Protein levels across in vitro plantlet leaves, callus and cell suspension cultures of Coffea arabica (1 to 227 of 1363)

Arabica coffee can be grown in vitro as whole plantlets, as undifferentiated callus on solid medium, or as cell suspension cultures in liquid medium. Auxin-containing media keep callus and suspension cells in a dedifferentiated, mostly heterotrophic state, while plantlet leaves are green and photosynthetic. Proteins from all three materials were labelled with isobaric tags and quantified together. They were identified against the genome of the close relative Coffea canephora, and their names come from homology searches.

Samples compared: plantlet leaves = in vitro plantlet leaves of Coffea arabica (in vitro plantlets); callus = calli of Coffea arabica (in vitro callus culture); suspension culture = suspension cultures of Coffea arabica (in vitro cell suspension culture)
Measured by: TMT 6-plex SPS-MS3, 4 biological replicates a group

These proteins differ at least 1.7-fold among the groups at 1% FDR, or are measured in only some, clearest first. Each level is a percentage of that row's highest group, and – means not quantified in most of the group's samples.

CDP04088 (Apyrase)	plantlet leaves = 3, callus = 100, suspension culture = 92
atpB (ATP synthase subunit beta, chloroplastic) from Lepidium virginicum	plantlet leaves = 100, callus = 13, suspension culture = 1
CDP06109 (Probable glutathione S-transferase)	plantlet leaves = 2, callus = 46, suspension culture = 100
CDO98552 (Kunitz trypsin inhibitor 5)	plantlet leaves = 3, callus = 100, suspension culture = 43
CDP18509 (Cysteine proteinase inhibitor 5)	plantlet leaves = 4, callus = 100, suspension culture = 27
CDP07624 (Cytochrome P450 708A2)	plantlet leaves = 4, callus = 53, suspension culture = 100
atpA (ATP synthase subunit alpha, chloroplastic) from Atropa belladonna	plantlet leaves = 100, callus = 11, suspension culture = 2
CDO98560 (Miraculin)	plantlet leaves = 3, callus = 100, suspension culture = 29
CDP09728	plantlet leaves = 4, callus = 74, suspension culture = 100
CDP04489 (Cysteine proteinase inhibitor 1)	plantlet leaves = 6, callus = 100, suspension culture = 14
CDP03395 (Heme-binding-like protein At3g10130, chloroplastic)	plantlet leaves = 100, callus = 19, suspension culture = 4
CDP11724 (Phosphoribulokinase, chloroplastic)	plantlet leaves = 100, callus = 17, suspension culture = 5
CDP18337 (Dirigent protein 11)	plantlet leaves = 100, callus = 9, suspension culture = 1
CDP15759 (Receptor-like protein 33)	plantlet leaves = 4, callus = 100, suspension culture = 54
CDP14520 (Expansin-like A1)	plantlet leaves = 7, callus = 100, suspension culture = 47
CDP03826 (Photosystem I reaction center subunit IV B, chloroplastic)	plantlet leaves = 100, callus = 7, suspension culture = 1
CDP02150	plantlet leaves = 5, callus = 100, suspension culture = 76
CDP09754 (Glutathione S-transferase T1)	plantlet leaves = 5, callus = 74, suspension culture = 100
CDP02145 (Alpha-dioxygenase 2)	plantlet leaves = 9, callus = 100, suspension culture = 94
CDP20787 (Glycine-rich protein DC7.1)	plantlet leaves = 4, callus = 13, suspension culture = 100
CDP09617 (Lichenase)	plantlet leaves = 100, callus = 7, suspension culture = 1
CDP19854 (Probable sarcosine oxidase)	plantlet leaves = 8, callus = 100, suspension culture = 74
CDP11537 (Chlorophyll a-b binding protein CP26, chloroplastic)	plantlet leaves = 100, callus = 12, suspension culture = 3
CDP00264	plantlet leaves = 7, callus = 59, suspension culture = 100
CDP17964 (UPF0603 protein At1g54780, chloroplastic)	plantlet leaves = 100, callus = 16, suspension culture = 5
CDP15323 (Peptidyl-prolyl cis-trans isomerase FKBP16-4, chloroplastic)	plantlet leaves = 100, callus = 18, suspension culture = 6
CDP12010 (Alcohol dehydrogenase 1)	plantlet leaves = 5, callus = 100, suspension culture = 24
CDO99717 (Pectinesterase/pectinesterase inhibitor 18)	plantlet leaves = 7, callus = 100, suspension culture = 80
CDP01892 (Ferredoxin--NADP reductase, leaf-type isozyme, chloroplastic)	plantlet leaves = 100, callus = 14, suspension culture = 4
CDO99592 (Polyphenol oxidase, chloroplastic)	plantlet leaves = 8, callus = 100, suspension culture = 37
CDP14600 (Germin-like protein subfamily 1 member 7)	plantlet leaves = 8, callus = 100, suspension culture = 17
CDO97476 (Aminotransferase ALD1, chloroplastic)	plantlet leaves = 7, callus = 100, suspension culture = 15
CDP13574 (Phosphoglycerate kinase, chloroplastic)	plantlet leaves = 100, callus = 18, suspension culture = 8
CDP16242 (Thaumatin-like protein)	plantlet leaves = 100, callus = 10, suspension culture = 3
CDP10720	plantlet leaves = 100, callus = 12, suspension culture = 2
CDP06535 (Fructose-1,6-bisphosphatase, chloroplastic)	plantlet leaves = 100, callus = 10, suspension culture = 2
CDP12362	plantlet leaves = 5, callus = 100, suspension culture = 43
RBCS2 (Ribulose bisphosphate carboxylase small subunit, chloroplastic 2) from Solanum tuberosum	plantlet leaves = 100, callus = 12, suspension culture = 2
CDP12988 (Glycine cleavage system H protein, mitochondrial)	plantlet leaves = 100, callus = 10, suspension culture = 2
CDP01813	plantlet leaves = 10, callus = 45, suspension culture = 100
CDP10190 (Class V chitinase)	plantlet leaves = 10, callus = 100, suspension culture = 28
CDP17070 (Calvin cycle protein CP12-2, chloroplastic)	plantlet leaves = 100, callus = 10, suspension culture = 2
CDP10320 (Major allergen Pru ar 1)	plantlet leaves = 12, callus = 58, suspension culture = 100
CDP08970 (Chitinase 2)	plantlet leaves = 18, callus = 100, suspension culture = 9
CDP04403 (ATP synthase gamma chain, chloroplastic)	plantlet leaves = 100, callus = 15, suspension culture = 5
CDP11894 (Cytochrome b6-f complex iron-sulfur subunit 1, chloroplastic)	plantlet leaves = 100, callus = 16, suspension culture = 4
rbcL (Ribulose bisphosphate carboxylase large chain) from Coffea arabica	plantlet leaves = 100, callus = 18, suspension culture = 8
CDP18560 (Glyceraldehyde-3-phosphate dehydrogenase A, chloroplastic)	plantlet leaves = 100, callus = 14, suspension culture = 5
CDO99040 (Photosystem I reaction center subunit II, chloroplastic)	plantlet leaves = 100, callus = 14, suspension culture = 7
psaA (Photosystem I P700 chlorophyll a apoprotein A1) from Coffea arabica	plantlet leaves = 100, callus = 18, suspension culture = 5
CDP16892 (Acidic endochitinase)	plantlet leaves = 6, callus = 100, suspension culture = 12
CDP11563 (Bifunctional monodehydroascorbate reductase and carbonic anhydrase nectarin-3)	plantlet leaves = 100, callus = 22, suspension culture = 6
CDP03095 (Auxin-binding protein ABP20)	plantlet leaves = 100, callus = 10, suspension culture = 4
CDO97206	plantlet leaves = 11, callus = 100, suspension culture = 63
CDO97229 (Basic secretory protease)	plantlet leaves = 8, callus = 100, suspension culture = 17
CDP18121 (Alpha-galactosidase)	plantlet leaves = 23, callus = 100, suspension culture = 11
CDP01879 (Alpha-mannosidase)	plantlet leaves = 9, callus = 100, suspension culture = 25
CDP03987 (Photosystem I reaction center subunit XI, chloroplastic)	plantlet leaves = 100, callus = 23, suspension culture = 8
CDP17859 (Oxygen-evolving enhancer protein 2, chloroplastic)	plantlet leaves = 100, callus = 14, suspension culture = 5
rbcL (Ribulose bisphosphate carboxylase large chain) from Borago officinalis	plantlet leaves = 100, callus = 17, suspension culture = 5
CDP08699 (Rhodanese-like domain-containing protein 4, chloroplastic)	plantlet leaves = 100, callus = 15, suspension culture = 5
CDP21726 (Miraculin)	plantlet leaves = 100, callus = 14, suspension culture = 4
CDP13668 (Fructose-bisphosphate aldolase 5, cytosolic)	plantlet leaves = 100, callus = 20, suspension culture = 7
CDO97326 (Pathogenesis-related leaf protein 4)	plantlet leaves = 100, callus = 15, suspension culture = 4
CDP15120 (UDP-glycosyltransferase 75C1)	plantlet leaves = 7, callus = 58, suspension culture = 100
CDP17606 (Photosystem I reaction center subunit III, chloroplastic)	plantlet leaves = 100, callus = 9, suspension culture = 3
CDP01929 (Fructose-bisphosphate aldolase, chloroplastic)	plantlet leaves = 100, callus = 19, suspension culture = 8
CDP09104 (Protein PLASTID TRANSCRIPTIONALLY ACTIVE 16, chloroplastic)	plantlet leaves = 100, callus = 21, suspension culture = 11
CDP06495 (Chlorophyll a-b binding protein CP29.2, chloroplastic)	plantlet leaves = 100, callus = 12, suspension culture = 5
CDO99718	plantlet leaves = 13, callus = 100, suspension culture = 100
CDP00960 (Phosphoenolpyruvate carboxykinase (ATP) 1)	plantlet leaves = 13, callus = 39, suspension culture = 100
CDO99700 (Oxygen-evolving enhancer protein 3, chloroplastic)	plantlet leaves = 100, callus = 11, suspension culture = 5
CDP08728 (Protein CURVATURE THYLAKOID 1A, chloroplastic)	plantlet leaves = 100, callus = 15, suspension culture = 4
CDP08046 (UDP-glycosyltransferase 708C1)	plantlet leaves = 100, callus = 17, suspension culture = 6
CDO96912 (GDSL esterase/lipase At1g29670)	plantlet leaves = 100, callus = 21, suspension culture = 8
CDP02651 (Probable xyloglucan endotransglucosylase/hydrolase protein 6)	plantlet leaves = 100, callus = 11, suspension culture = 4
CDP15963 (ATP-dependent zinc metalloprotease FTSH 2, chloroplastic)	plantlet leaves = 100, callus = 17, suspension culture = 7
CDP08351 (Protein ECERIFERUM 26-like)	plantlet leaves = 12, callus = 44, suspension culture = 100
CDP14743 (Photosystem II repair protein PSB27-H1, chloroplastic)	plantlet leaves = 100, callus = 9, suspension culture = 2
CDP00127 (Ribulose bisphosphate carboxylase/oxygenase activase 1, chloroplastic)	plantlet leaves = 100, callus = 13, suspension culture = 6
CDP19007 (Chlorophyll a-b binding protein 36, chloroplastic)	plantlet leaves = 100, callus = 15, suspension culture = 5
CDP02690 (Serine hydroxymethyltransferase, mitochondrial)	plantlet leaves = 100, callus = 13, suspension culture = 5
CDP08258 (Glycine dehydrogenase (decarboxylating), mitochondrial)	plantlet leaves = 100, callus = 20, suspension culture = 10
CDP06588	plantlet leaves = 100, callus = 14, suspension culture = 7
CDP10935 (Aspartic proteinase Asp1)	plantlet leaves = 11, callus = 100, suspension culture = 49
RPS10 (Small ribosomal subunit protein uS10c) from Mesembryanthemum crystallinum	plantlet leaves = 100, callus = 22, suspension culture = 6
CDP21488	plantlet leaves = 15, callus = 40, suspension culture = 100
CDP18510	plantlet leaves = 100, callus = 4, suspension culture = 1
CDP17852 (Acidic endochitinase)	plantlet leaves = 100, callus = 9, suspension culture = 2
CDO98255	plantlet leaves = 100, callus = 14, suspension culture = 5
CDP16885	plantlet leaves = 100, callus = 24, suspension culture = 11
CDP09734 (Zeaxanthin epoxidase, chloroplastic)	plantlet leaves = 100, callus = 12, suspension culture = 3
CDP13340 (Chlorophyll a-b binding protein, chloroplastic)	plantlet leaves = 100, callus = 10, suspension culture = 3
CDP02430 (Oxygen-evolving enhancer protein 1, chloroplastic)	plantlet leaves = 100, callus = 12, suspension culture = 5
P49357 (Serine hydroxymethyltransferase 1, mitochondrial) from Flaveria pringlei	plantlet leaves = 100, callus = 20, suspension culture = 11
CDP01335 (Patatin-like protein 2)	plantlet leaves = 100, callus = 10, suspension culture = 4
CDP18184	plantlet leaves = 15, callus = 100, suspension culture = 50
CDP10829 (Endochitinase EP3)	plantlet leaves = 100, callus = 33, suspension culture = 12
CDP21021 (Phenylcoumaran benzylic ether reductase Pyrc5)	plantlet leaves = 100, callus = 7, suspension culture = 2
CDP02099 (50S ribosomal protein L12, chloroplastic)	plantlet leaves = 100, callus = 16, suspension culture = 6
CDP10318 (Major allergen Pru ar 1)	plantlet leaves = 11, callus = 60, suspension culture = 100
psaC (Photosystem I iron-sulfur center) from Dioscorea elephantipes	plantlet leaves = 100, callus = 7, suspension culture = 2
CDO99047 (Primary amine oxidase)	plantlet leaves = 100, callus = 14, suspension culture = 4
CDP11022	plantlet leaves = 100, callus = 23, suspension culture = 13
CAB13 (Chlorophyll a-b binding protein 13, chloroplastic) from Solanum lycopersicum	plantlet leaves = 100, callus = 21, suspension culture = 6
CDO98809	plantlet leaves = 14, callus = 48, suspension culture = 100
petB (Cytochrome b6) from Coffea arabica	plantlet leaves = 100, callus = 13, suspension culture = 6
TUFA (Elongation factor Tu, chloroplastic) from Glycine max	plantlet leaves = 100, callus = 21, suspension culture = 11
CDP16686 (30S ribosomal protein S21, chloroplastic)	plantlet leaves = 100, callus = 14, suspension culture = 3
CDP06131	plantlet leaves = 100, callus = 12, suspension culture = 5
CDP15781 (Probable inactive purple acid phosphatase 27)	plantlet leaves = 7, callus = 100, suspension culture = 16
CDP06220 (UDP-glycosyltransferase 71K2)	plantlet leaves = 15, callus = 76, suspension culture = 100
CDP08004 (Calcium sensing receptor, chloroplastic)	plantlet leaves = 100, callus = 18, suspension culture = 9
CDP02111 (Carbonic anhydrase, chloroplastic)	plantlet leaves = 100, callus = 17, suspension culture = 7
CDP09032 (Osmotin-like protein)	plantlet leaves = 100, callus = 16, suspension culture = 7
CDP11973 (Uncharacterized acetyltransferase At3g50280)	plantlet leaves = 17, callus = 93, suspension culture = 100
RBCS2 (Ribulose bisphosphate carboxylase small subunit, chloroplastic 2) from Nicotiana sylvestris	plantlet leaves = 100, callus = 15, suspension culture = 5
CDP05792 (Pectinesterase/pectinesterase inhibitor PPE8B)	plantlet leaves = 12, callus = 70, suspension culture = 100
CDP10980	plantlet leaves = 100, callus = 14, suspension culture = 7
CDP02149	plantlet leaves = 100, callus = 21, suspension culture = 10
CDO96939 (Dirigent protein 21)	plantlet leaves = 12, callus = 100, suspension culture = 78
CDP06008 (EP1-like glycoprotein 2)	plantlet leaves = 49, callus = 100, suspension culture = 16
CDP12284 (Chlorophyll a-b binding protein P4, chloroplastic)	plantlet leaves = 100, callus = 15, suspension culture = 5
rpl14 (Large ribosomal subunit protein uL14c) from Coffea arabica	plantlet leaves = 100, callus = 23, suspension culture = 8
CDP18238 (Universal stress protein PHOS34)	plantlet leaves = 8, callus = 100, suspension culture = 32
CDP16234 (Fatty acid hydroperoxide lyase, chloroplastic)	plantlet leaves = 100, callus = 17, suspension culture = 10
CDP15123 (Probable xyloglucan endotransglucosylase/hydrolase protein 16)	plantlet leaves = 15, callus = 100, suspension culture = 15
CDP01027 (Probable beta-D-xylosidase 7)	plantlet leaves = 20, callus = 100, suspension culture = 8
CDP10334	plantlet leaves = 17, callus = 67, suspension culture = 100
CDP02462 (L-ascorbate oxidase homolog)	plantlet leaves = 10, callus = 100, suspension culture = 43
CDP06456 (Pyruvate decarboxylase 1)	plantlet leaves = 12, callus = 100, suspension culture = 47
CDP10778 (Dirigent protein 11)	plantlet leaves = 18, callus = 100, suspension culture = 35
CDO97010 (Purple acid phosphatase 2)	plantlet leaves = 13, callus = 100, suspension culture = 34
CDP11520 (Reticuline oxidase)	plantlet leaves = 14, callus = 100, suspension culture = 48
CDP15081 (Probable pectate lyase 18)	plantlet leaves = 10, callus = 87, suspension culture = 100
CDO97468 (Chlorophyll a-b binding protein CP24 10A, chloroplastic)	plantlet leaves = 100, callus = 15, suspension culture = 3
CDP07127 (Beta-galactosidase 8)	plantlet leaves = 75, callus = 100, suspension culture = 15
CDP10910 (Photosystem II 22 kDa protein, chloroplastic)	plantlet leaves = 100, callus = 13, suspension culture = 7
CDO98499 (Calcium sensing receptor, chloroplastic)	plantlet leaves = 100, callus = 21, suspension culture = 12
CDP07415 (ATP sulfurylase 2)	plantlet leaves = 100, callus = 36, suspension culture = 15
CDP02435	plantlet leaves = 100, callus = 16, suspension culture = 6
CDP07271 (Glyceraldehyde-3-phosphate dehydrogenase B, chloroplastic)	plantlet leaves = 100, callus = 13, suspension culture = 5
CDP01617	plantlet leaves = 15, callus = 96, suspension culture = 100
CDP00178 (Probable xyloglucan endotransglucosylase/hydrolase protein 33)	plantlet leaves = 5, callus = 100, suspension culture = 74
psbE (Cytochrome b559 subunit alpha) from Oenothera berteroana	plantlet leaves = 100, callus = 22, suspension culture = 12
CDP12835 (Citrate-binding protein)	plantlet leaves = 100, callus = 13, suspension culture = 3
CDP06894 (Germin-like protein 9-3)	plantlet leaves = 100, callus = 18, suspension culture = 9
CDP05852 (Chlorophyll a-b binding protein of LHCII type III, chloroplastic)	plantlet leaves = 100, callus = 28, suspension culture = 13
CDP01431 (Epidermis-specific secreted glycoprotein EP1)	plantlet leaves = 100, callus = 37, suspension culture = 15
CDP18910 (Cytochrome P450 708A2)	plantlet leaves = 5, callus = 47, suspension culture = 100
CDO98727 (30S ribosomal protein S1, chloroplastic)	plantlet leaves = 100, callus = 19, suspension culture = 11
CDP02582 (Peroxidase 73)	plantlet leaves = 28, callus = 100, suspension culture = 15
CDP08335	plantlet leaves = 100, callus = 18, suspension culture = 10
CDP10405	plantlet leaves = 100, callus = 23, suspension culture = 11
psbD (Photosystem II D2 protein) from Coffea arabica	plantlet leaves = 100, callus = 16, suspension culture = 9
CDP03668 (Chlorophyllase-1)	plantlet leaves = 100, callus = 16, suspension culture = 10
CDO98297	plantlet leaves = 100, callus = 22, suspension culture = 12
CDP04357 (Protein disulfide isomerase-like 1-4)	plantlet leaves = 19, callus = 55, suspension culture = 100
psbH (Photosystem II reaction center protein H) from Coffea arabica	plantlet leaves = 100, callus = 10, suspension culture = 4
CDP16155	plantlet leaves = 8, callus = 49, suspension culture = 100
CDP16197	plantlet leaves = 11, callus = 95, suspension culture = 100
CDP02128 (Peptidyl-prolyl cis-trans isomerase CYP38, chloroplastic)	plantlet leaves = 100, callus = 24, suspension culture = 11
CDP14657 (Kirola)	plantlet leaves = 13, callus = 95, suspension culture = 100
CDP14198 (Non-specific lipid-transfer protein)	plantlet leaves = 100, callus = 13, suspension culture = 2
CDP11638 (Acidic endochitinase)	plantlet leaves = 100, callus = 13, suspension culture = 8
CDP10319 (Major allergen Pru ar 1)	plantlet leaves = 14, callus = 67, suspension culture = 100
CDP07012 (Serine carboxypeptidase-like 51)	plantlet leaves = 19, callus = 100, suspension culture = 32
CDP13034	plantlet leaves = 14, callus = 100, suspension culture = 10
HSP70-7 (Heat shock 70 kDa protein 7, chloroplastic) from Arabidopsis thaliana	plantlet leaves = 100, callus = 26, suspension culture = 18
CDP14079	plantlet leaves = 100, callus = 17, suspension culture = 8
CDP06329 (Chlorophyll a-b binding protein 21, chloroplastic)	plantlet leaves = 100, callus = 25, suspension culture = 10
CDP14514 (Protein HIGH CHLOROPHYLL FLUORESCENCE PHENOTYPE 244, chloroplastic)	plantlet leaves = 100, callus = 18, suspension culture = 11
atpA (ATP synthase subunit alpha, chloroplastic) from Coffea arabica	plantlet leaves = 100, callus = 23, suspension culture = 14
CDP04798 (Allergen Act d 3)	plantlet leaves = 100, callus = 11, suspension culture = 3
CDO97534 (Probable plastid-lipid-associated protein 4, chloroplastic)	plantlet leaves = 100, callus = 21, suspension culture = 9
CDP10407 (Embryo-specific protein ATS3A)	plantlet leaves = 19, callus = 100, suspension culture = 31
petA (Cytochrome f) from Coffea arabica	plantlet leaves = 100, callus = 14, suspension culture = 8
CDP19703 (Pathogenesis-related protein P2)	plantlet leaves = 100, callus = 15, suspension culture = 5
atpE (ATP synthase epsilon chain, chloroplastic) from Coffea arabica	plantlet leaves = 100, callus = 22, suspension culture = 12
CDP17956 (Subtilisin-like protease SBT3)	plantlet leaves = 100, callus = 41, suspension culture = 6
CDP03612 (Probable aspartic proteinase GIP2)	plantlet leaves = 11, callus = 100, suspension culture = 19
CDP19694	plantlet leaves = 100, callus = 16, suspension culture = 9
CDO96855 (Probable complex I intermediate-associated protein 30)	plantlet leaves = 100, callus = 31, suspension culture = 15
CDP01616	plantlet leaves = 100, callus = 20, suspension culture = 12
CDP05208 (Remorin)	plantlet leaves = 100, callus = 24, suspension culture = 9
CDP06912 (Ferredoxin-3, chloroplastic)	plantlet leaves = 100, callus = 20, suspension culture = 7
CDP04159 (Phosphoglycolate phosphatase 1A, chloroplastic)	plantlet leaves = 100, callus = 22, suspension culture = 13
CDP01414 (L-ascorbate oxidase)	plantlet leaves = 15, callus = 100, suspension culture = 88
CDP20139 (Ribulose bisphosphate carboxylase small chain SSU11A, chloroplastic)	plantlet leaves = 100, callus = 13, suspension culture = 7
CDP08231 (Vacuolar-processing enzyme)	plantlet leaves = 100, callus = 31, suspension culture = 12
CDP12234 (Endoglucanase 1)	plantlet leaves = 10, callus = 100, suspension culture = 5
CDP20451 (Cytochrome P450 71A4)	plantlet leaves = 100, callus = 26, suspension culture = 16
CDP00797 (MLP-like protein 31)	plantlet leaves = 100, callus = 19, suspension culture = 6
P81664 (Phosphoribulokinase) from Pinus pinaster	plantlet leaves = 100, callus = 20, suspension culture = 13
CDP07438	plantlet leaves = 35, callus = 100, suspension culture = 14
CDP16721 (Glycerophosphodiester phosphodiesterase GDPD1, chloroplastic)	plantlet leaves = 46, callus = 100, suspension culture = 19
CDP04181 (Probable membrane-associated 30 kDa protein, chloroplastic)	plantlet leaves = 100, callus = 32, suspension culture = 18
CDO97325 (Pathogenesis-related protein 1B)	plantlet leaves = 4, callus = 100, suspension culture = 5
CDP20929	plantlet leaves = 100, callus = 20, suspension culture = 11
CDP06330 (Chlorophyll a-b binding protein 21, chloroplastic)	plantlet leaves = 100, callus = 30, suspension culture = 11
CDP14065 (Sedoheptulose-1,7-bisphosphatase, chloroplastic)	plantlet leaves = 100, callus = 20, suspension culture = 7
CDP02115 (GDSL esterase/lipase At5g14450)	plantlet leaves = 19, callus = 100, suspension culture = 17
CDP20458	plantlet leaves = 9, callus = 44, suspension culture = 100
CDP07058 (UDP-glycosyltransferase 86A1)	plantlet leaves = 100, callus = 42, suspension culture = 18
CDP01966 (Peroxidase 72)	plantlet leaves = 18, callus = 100, suspension culture = 44
CDP15251 (PsbP-like protein 1, chloroplastic)	plantlet leaves = 100, callus = 22, suspension culture = 9
CDO98975	plantlet leaves = 100, callus = 25, suspension culture = 15
CDP15100	plantlet leaves = 100, callus = 32, suspension culture = 19
CDP17822 (50S ribosomal protein L1, chloroplastic)	plantlet leaves = 100, callus = 21, suspension culture = 10
psbE (Cytochrome b559 subunit alpha) from Cuscuta reflexa	plantlet leaves = 100, callus = 11, suspension culture = 4
CDP07288 (Catalase isozyme 3)	plantlet leaves = 100, callus = 37, suspension culture = 16
CDP07813	plantlet leaves = 16, callus = 100, suspension culture = 43
CDP16888	plantlet leaves = 22, callus = 100, suspension culture = 77
CDP15690 (Pectin acetylesterase 8)	plantlet leaves = 100, callus = 30, suspension culture = 16
atpB (ATP synthase subunit beta, chloroplastic) from Coffea arabica	plantlet leaves = 100, callus = 20, suspension culture = 9
CDP11888 (UDP-glycosyltransferase 71A16)	plantlet leaves = 14, callus = 100, suspension culture = 68
CDO96991 (Fructose-bisphosphate aldolase 2, chloroplastic)	plantlet leaves = 100, callus = 22, suspension culture = 14
CDP05192 (Oxalate--CoA ligase)	plantlet leaves = 10, callus = 100, suspension culture = 84
CDP15504	plantlet leaves = 17, callus = 54, suspension culture = 100
CDP10617	plantlet leaves = 100, callus = 34, suspension culture = 20
CDO98271	plantlet leaves = 100, callus = 24, suspension culture = 16
rbcL (Ribulose bisphosphate carboxylase large chain) from Watsonia angusta	plantlet leaves = 100, callus = 26, suspension culture = 9
CDP13563 (Glyceraldehyde-3-phosphate dehydrogenase GAPCP2, chloroplastic)	plantlet leaves = 23, callus = 79, suspension culture = 100
DXMT (3,7-dimethylxanthine N-methyltransferase) from Coffea arabica	plantlet leaves = 100, callus = 19, suspension culture = 12
CDP00817 (Pectinesterase inhibitor 7)	plantlet leaves = 12, callus = 97, suspension culture = 100
CDP01104 (Thylakoid lumenal 29 kDa protein, chloroplastic)	plantlet leaves = 100, callus = 15, suspension culture = 9
CDP12304 (Gibberellin-regulated protein 4)	plantlet leaves = 3, callus = 66, suspension culture = 100

Photosynthetic and chloroplast proteins, including the chloroplast ATP synthase alpha and beta subunits, photosystem II CP43, the light-harvesting protein CP26, phosphoribulokinase and leaf-type ferredoxin-NADP reductase, peak in plantlet leaves and are sharply lower in callus and lowest in suspension cells. Callus is marked by Kunitz-type and cysteine proteinase inhibitors, a miraculin-like protein, expansin-like A1, a germin-like protein, polyphenol oxidase and alcohol dehydrogenase. Suspension cells show the highest levels of glutathione S-transferases, a cytochrome P450 and the glycine-rich protein DC7.1. The four measurements per material come from only two biological replicates each, so they are not independent samples.